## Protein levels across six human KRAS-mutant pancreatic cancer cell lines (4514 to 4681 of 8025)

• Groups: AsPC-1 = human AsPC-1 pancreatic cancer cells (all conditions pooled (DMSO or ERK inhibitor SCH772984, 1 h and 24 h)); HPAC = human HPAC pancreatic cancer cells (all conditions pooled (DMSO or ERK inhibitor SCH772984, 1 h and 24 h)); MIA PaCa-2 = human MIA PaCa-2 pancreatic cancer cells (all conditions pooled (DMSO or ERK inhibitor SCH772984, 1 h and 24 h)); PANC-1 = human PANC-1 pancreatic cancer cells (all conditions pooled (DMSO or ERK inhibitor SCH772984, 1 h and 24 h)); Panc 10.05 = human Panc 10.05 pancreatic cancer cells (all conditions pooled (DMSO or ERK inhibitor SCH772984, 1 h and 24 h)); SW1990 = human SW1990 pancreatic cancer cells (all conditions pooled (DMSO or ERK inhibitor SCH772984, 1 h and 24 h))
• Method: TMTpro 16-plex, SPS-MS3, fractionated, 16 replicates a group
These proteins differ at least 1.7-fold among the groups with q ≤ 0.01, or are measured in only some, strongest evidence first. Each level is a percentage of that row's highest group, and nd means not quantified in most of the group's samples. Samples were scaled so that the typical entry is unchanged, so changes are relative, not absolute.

Gene,Protein,AsPC-1,HPAC,MIA PaCa-2,PANC-1,Panc 10.05,SW1990
GTF2B,Transcription initiation factor IIB,67,100,39,63,46,20
KPNA3,Importin subunit alpha-4,54,43,100,21,20,35
MOCS3,Adenylyltransferase and sulfurtransferase MOCS3,100,50,32,20,50,40
HLCS,Biotin--protein ligase,97,24,100,75,32,20
ETV6,Transcription factor ETV6,100,79,20,nd,22,28
GMFB,Glia maturation factor beta,42,28,45,28,20,100
RNF169,E3 ubiquitin-protein ligase RNF169,24,30,20,100,52,98
PUDP,Pseudouridine-5'-phosphatase,100,20,88,52,98,43
MRPL35,Large ribosomal subunit protein bL35m,20,61,100,46,54,75
POLR2I,DNA-directed RNA polymerase II subunit RPB9,31,100,22,45,35,20
BPHL,Serine hydrolase BPHL,22,28,55,47,100,20
NRBF2,Nuclear receptor-binding factor 2,48,100,20,58,31,67
MED13,Mediator of RNA polymerase II transcription subunit 13,20,60,49,27,88,100
GTPBP10,GTP-binding protein 10,100,47,21,42,43,20
RABGAP1L,Rab GTPase-activating protein 1-like,96,51,24,100,20,40
CHEK1,Serine/threonine-protein kinase Chk1,18,100,33,89,32,41
DCAF1,DDB1- and CUL4-associated factor 1,65,100,80,39,51,20
LAMTOR3,Ragulator complex protein LAMTOR3,100,71,55,20,56,28
MAN2B1,Lysosomal alpha-mannosidase,20,100,48,40,71,44
RNF25,E3 ubiquitin-protein ligase RNF25,20,54,81,100,40,53
CHMP6,Charged multivesicular body protein 6,47,58,90,89,20,100
CTTN,Src substrate cortactin,91,69,20,57,100,53
UBLCP1,Ubiquitin-like domain-containing CTD phosphatase 1,20,44,55,100,50,51
BCL10,B-cell lymphoma/leukemia 10,100,31,67,74,20,32
BLOC1S2,Biogenesis of lysosome-related organelles complex 1 subunit 2,20,100,44,78,nd,40
GUK1,Guanylate kinase,100,60,57,20,44,78
APMAP,Adipocyte plasma membrane-associated protein,63,40,20,27,39,100
ATL2,Atlastin-2,57,100,34,66,74,20
LSM14A,Protein LSM14 homolog A,49,20,38,50,60,100
PHKB,Phosphorylase b kinase regulatory subunit beta,27,20,100,50,85,85
TUBB,Tubulin beta chain,20,35,54,24,68,100
TRIO,Triple functional domain protein,20,77,53,67,26,100
TMEM41A,Transmembrane protein 41A,86,57,43,100,20,96
NDC1,Nucleoporin NDC1,44,100,46,20,51,27
GEMIN4,Gem-associated protein 4,20,46,100,60,44,41
FAM86B1/EEF2KMT/FAM86B2/…,Putative protein N-methyltransferase FAM86B1,20,nd,nd,42,nd,100
DOCK7,Dedicator of cytokinesis protein 7,21,100,71,92,77,30
DDA1,DET1- and DDB1-associated protein 1,34,63,100,38,21,62
NCK1,SH2/SH3 adapter protein NCK1,26,38,33,36,100,21
MSLN,Mesothelin,100,78,nd,nd,16,80
SMCHD1,Structural maintenance of chromosomes flexible hinge domain-containing protein 1,43,43,100,53,76,21
STX6,Syntaxin-6,21,27,30,47,100,55
TAF6L,TAF6-like RNA polymerase II p300/CBP-associated factor-associated factor 65 kDa subunit 6L,35,100,45,21,45,26
RBM45,RNA-binding protein 45,21,21,100,40,nd,43
HAX1,HCLS1-associated protein X-1,100,74,29,31,21,34
PI4KA,Phosphatidylinositol 4-kinase alpha,47,60,100,21,45,99
MBLAC2,Acyl-coenzyme A thioesterase MBLAC2,21,nd,100,96,26,24
DLG1,Disks large homolog 1,52,66,21,56,100,64
OS9,Protein OS-9,100,99,21,54,55,40
YIPF4,Protein YIPF4,100,42,nd,25,42,21
UBE2A,Ubiquitin-conjugating enzyme E2 A,43,38,21,100,30,94
PDCL3,Phosducin-like protein 3,42,62,100,70,40,21
PAF1,RNA polymerase II-associated factor 1 homolog,61,65,51,100,21,26
PRORP,Mitochondrial ribonuclease P catalytic subunit,100,42,80,86,32,21
BRD1,Bromodomain-containing protein 1,26,100,43,21,30,51
C18orf21,UPF0711 protein C18orf21,40,56,21,100,34,23
COMMD7,COMM domain-containing protein 7,21,27,77,100,80,49
STIM1,Stromal interaction molecule 1,53,21,24,100,54,38
PWP2,Periodic tryptophan protein 2 homolog,61,80,100,83,21,34
LSS,Lanosterol synthase,33,94,84,55,21,100
SPAST,Spastin,42,40,100,86,54,21
KLK10,Kallikrein-10,21,37,100,nd,22,64
SRGAP2,SLIT-ROBO Rho GTPase-activating protein 2,21,35,100,62,60,59
PLEKHB2,Pleckstrin homology domain-containing family B member 2,21,64,42,nd,100,nd
AHCYL2,Adenosylhomocysteinase 3,100,34,70,21,nd,83
SLC25A29,Mitochondrial basic amino acids transporter,nd,25,100,21,nd,21
USP47,Ubiquitin carboxyl-terminal hydrolase 47,85,21,52,86,100,62
TMEM126A,Transmembrane protein 126A,90,22,21,21,61,100
ERLEC1,Endoplasmic reticulum lectin 1,100,51,21,85,86,49
NHERF1,Na(+)/H(+) exchange regulatory cofactor NHE-RF1,96,100,21,44,29,74
ABCB10,"ATP-binding cassette sub-family B member 10, mitochondrial",21,27,100,38,70,50
TSTD1,Thiosulfate:glutathione sulfurtransferase,40,21,nd,100,49,27
SAMD1,Sterile alpha motif domain-containing protein 1,46,21,80,43,47,100
GPN1,GPN-loop GTPase 1,80,21,54,65,100,32
ATP5F1C,"ATP synthase F(1) complex subunit gamma, mitochondrial",21,100,58,27,44,74
SAP30,Histone deacetylase complex subunit SAP30,50,100,67,21,100,33
ZDHHC5,Palmitoyltransferase ZDHHC5,21,100,23,66,53,89
HMG20B,SWI/SNF-related matrix-associated actin-dependent regulator of chromatin subfamily E member 1-related,nd,21,95,35,66,100
RICTOR,Rapamycin-insensitive companion of mTOR,54,100,21,49,63,28
RANBP3,Ran-binding protein 3,47,39,100,47,21,81
GTF3C2,General transcription factor 3C polypeptide 2,49,53,100,39,21,28
GPC1,Glypican-1,65,100,29,20,28,91
NR2F2,COUP transcription factor 2,85,40,36,21,100,47
APEH,Acylamino-acid-releasing enzyme,64,100,21,21,33,61
TRIM31,E3 ubiquitin-protein ligase TRIM31,34,100,nd,13,nd,nd
TBCD,Tubulin-specific chaperone D,22,21,100,46,24,25
RPL10A,Large ribosomal subunit protein uL1,21,35,29,35,66,100
SFXN2,Sideroflexin-2,100,85,50,21,21,37
EXOC6B,Exocyst complex component 6B,33,80,100,84,21,84
RSRC1,Serine/Arginine-related protein 53,66,42,100,88,29,21
GNAS,Guanine nucleotide-binding protein G(s) subunit alpha isoforms XLas,100,96,52,83,21,81
SUCLA2,"Succinate--CoA ligase [ADP-forming] subunit beta, mitochondrial",41,21,36,45,42,100
ATP13A4,Probable cation-transporting ATPase 13A4,18,nd,nd,nd,100,nd
RRP1,Ribosomal RNA processing protein 1 homolog A,60,61,100,39,21,50
MTMR9,Myotubularin-related protein 9,28,21,100,21,46,34
NUDCD2,NudC domain-containing protein 2,33,21,36,67,37,100
LARS2,"Leucine--tRNA ligase, mitochondrial",41,100,73,47,21,31
H1-10,Histone H1.10,32,78,100,21,94,61
ORC4,Origin recognition complex subunit 4,45,100,42,63,43,21
ZNF48,Zinc finger protein 48,93,21,nd,100,66,81
RIC8A,Chaperone Ric-8A,74,38,21,96,100,62
DNAJB6,DnaJ homolog subfamily B member 6,21,38,36,100,49,72
FADS3,Fatty acid desaturase 3,19,nd,38,nd,84,100
ECI2,Enoyl-CoA delta isomerase 2,93,21,100,65,94,38
BOD1,Biorientation of chromosomes in cell division protein 1,21,48,100,77,nd,24
CENPK,Centromere protein K,nd,69,49,21,29,100
EP400,E1A-binding protein p400,30,21,37,32,100,28
CAMSAP1,Calmodulin-regulated spectrin-associated protein 1,42,96,100,21,37,52
ABR,Active breakpoint cluster region-related protein,72,35,28,100,38,21
DCTPP1,dCTP pyrophosphatase 1,92,21,53,57,100,95
PLSCR3,Phospholipid scramblase 3,45,63,100,21,69,31
KCTD10,BTB/POZ domain-containing adapter for CUL3-mediated RhoA degradation protein 3,100,72,25,58,21,65
MED14,Mediator of RNA polymerase II transcription subunit 14,40,27,45,47,100,21
PIH1D1,PIH1 domain-containing protein 1,24,100,25,21,85,56
BAG5,BAG family molecular chaperone regulator 5,45,100,41,21,21,76
TRAPPC11,Trafficking protein particle complex subunit 11,100,87,78,85,67,21
DYNLRB1,Dynein light chain roadblock-type 1,29,87,21,30,88,100
JPT1,Jupiter microtubule associated homolog 1,33,45,42,40,21,100
TACO1,Translational activator of cytochrome c oxidase 1,49,28,45,32,100,21
RNF31,E3 ubiquitin-protein ligase RNF31,23,48,36,21,25,100
AASDHPPT,L-aminoadipate-semialdehyde dehydrogenase-phosphopantetheinyl transferase,21,49,76,73,51,100
SEC23A,Protein transport protein Sec23A,99,42,100,61,21,97
HMGN1,Non-histone chromosomal protein HMG-14,84,77,87,91,100,21
DDX24,ATP-dependent RNA helicase DDX24,26,21,100,30,25,76
TMEM43,Transmembrane protein 43,61,67,74,100,21,69
SUPT5H,Transcription elongation factor SPT5,21,25,24,100,24,36
PRDX1,Peroxiredoxin-1,93,37,49,56,21,100
HAUS3,HAUS augmin-like complex subunit 3,21,39,100,23,96,27
MRPL48,Large ribosomal subunit protein mL48,32,43,100,21,45,34
GOLM1,Golgi membrane protein 1,35,100,21,32,51,49
DNAJC16,DnaJ homolog subfamily C member 16,34,86,51,100,26,21
CSTB,Cystatin-B,29,100,21,31,24,30
SLC11A2,Natural resistance-associated macrophage protein 2,47,21,nd,38,100,30
PPP1CC,Serine/threonine-protein phosphatase PP1-gamma catalytic subunit,21,81,32,45,51,100
MED17,Mediator of RNA polymerase II transcription subunit 17,21,47,56,55,100,43
SUMF2,Inactive C-alpha-formylglycine-generating enzyme 2,100,26,47,26,40,21
RNF167,E3 ubiquitin-protein ligase RNF167,90,100,nd,nd,21,25
SLC25A1,"Tricarboxylate transport protein, mitochondrial",61,93,53,64,21,100
GNL1,Guanine nucleotide-binding protein-like 1,37,21,24,39,28,100
KIAA1191,Putative monooxygenase p33MONOX,44,nd,21,52,100,59
C2orf69,Mitochondrial protein C2orf69,21,29,68,72,52,100
SEPTIN5,Septin-5,44,21,100,30,nd,49
WNK1,Serine/threonine-protein kinase WNK1,21,52,81,100,55,42
GNL3L,Guanine nucleotide-binding protein-like 3-like protein,21,28,84,100,79,80
IMPACT,Protein IMPACT,68,23,100,77,21,22
TTLL12,Tubulin--tyrosine ligase-like protein 12,75,100,81,21,71,78
RHOB,Rho-related GTP-binding protein RhoB,63,100,35,26,44,21
ARID4A,AT-rich interactive domain-containing protein 4A,21,23,100,50,80,57
DCAF8,DDB1- and CUL4-associated factor 8,74,21,78,100,54,29
WDFY1,WD repeat and FYVE domain-containing protein 1,78,78,21,52,76,100
TOM1L2,TOM1-like protein 2,30,59,42,100,21,43
PPP2R5A,Serine/threonine-protein phosphatase 2A 56 kDa regulatory subunit alpha isoform,52,77,52,100,94,21
TRPM4,Transient receptor potential cation channel subfamily M member 4,21,25,87,nd,96,100
TUBGCP3,Gamma-tubulin complex component 3,79,38,22,21,100,79
FBXL12,F-box/LRR-repeat protein 12,21,26,51,100,77,44
MRPS16,Small ribosomal subunit protein bS16m,22,21,47,26,25,100
GPR89B/GPR89A,Golgi pH regulator B,85,71,45,36,100,21
EMC7,Endoplasmic reticulum membrane protein complex subunit 7,50,21,29,59,45,100
RSRC2,Arginine/serine-rich coiled-coil protein 2,100,58,50,27,49,21
H1-4,Histone H1.4,19,43,44,100,93,42
B3GNT3,"N-acetyllactosaminide beta-1,3-N-acetylglucosaminyltransferase 3",89,100,nd,nd,28,21
RNF213,E3 ubiquitin-protein ligase RNF213,48,21,47,86,87,100
MRS2,"Magnesium transporter MRS2 homolog, mitochondrial",nd,nd,100,50,21,66
GFUS,GDP-L-fucose synthase,100,93,35,21,75,95
DHFR,Dihydrofolate reductase,100,76,66,21,83,26
DMAP1,DNA methyltransferase 1-associated protein 1,44,21,58,51,27,100
HMOX2,Heme oxygenase 2,100,21,25,99,76,78
TMEM192,Transmembrane protein 192,29,100,42,38,21,29